Fecal bile acids in germ-free and conventionally raised Swiss Webster mice given water or dietary emulsifiers

Feces were collected from Swiss Webster mice that were either germ-free or conventionally raised, and that received plain water or one of two common food emulsifiers, carboxymethylcellulose (CMC) or polysorbate 80 (P80). Bile acids were quantified by targeted LC-MS/MS. The liver secretes primary bile acids, mostly conjugated to taurine in mice, which include cholic, chenodeoxycholic and the mouse-specific muricholic acids. Gut bacteria remove the conjugate and convert primary into secondary bile acids such as deoxycholic and lithocholic acid.

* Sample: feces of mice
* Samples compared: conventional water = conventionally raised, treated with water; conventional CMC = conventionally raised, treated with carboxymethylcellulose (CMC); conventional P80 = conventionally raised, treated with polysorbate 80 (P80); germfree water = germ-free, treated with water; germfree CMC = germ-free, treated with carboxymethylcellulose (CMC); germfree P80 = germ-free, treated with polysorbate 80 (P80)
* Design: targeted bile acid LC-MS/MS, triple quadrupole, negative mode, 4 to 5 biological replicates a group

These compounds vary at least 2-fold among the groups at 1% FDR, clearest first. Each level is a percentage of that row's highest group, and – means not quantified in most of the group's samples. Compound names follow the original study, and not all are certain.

| Compound | conventional water | conventional CMC | conventional P80 | germfree water | germfree CMC | germfree P80 |
| --- | --- | --- | --- | --- | --- | --- |
| Deoxycholic acid | 22 | 100 | 57 | <1 | <1 | <1 |
| Chenodeoxycholic acid | 36 | 100 | 39 | <1 | <1 | <1 |
| beta-Muricholic acid | 42 | 100 | 75 | <1 | <1 | 1 |
| Lithocholic acid | 31 | 100 | 41 | 1 | 1 | 1 |
| Glycolithocholic acid | 34 | 100 | 72 | 7 | 8 | 7 |
| Taurodeoxycholic acid | 22 | 100 | 38 | 11 | 11 | 11 |
| Tauroursodeoxycholic acid or Taurohyodeoxycholic acid | 19 | 100 | 60 | 19 | 14 | 9 |

Deoxycholic and lithocholic acid are essentially not detected in germ-free feces, as expected because their formation needs bacterial 7-dehydroxylation. Unconjugated chenodeoxycholic and beta-muricholic acid are also nearly missing without microbes, consistent with bacterial deconjugation. Among conventional mice every varying bile acid is highest with CMC, but with few animals per group this emulsifier effect may partly reflect cage or individual variation.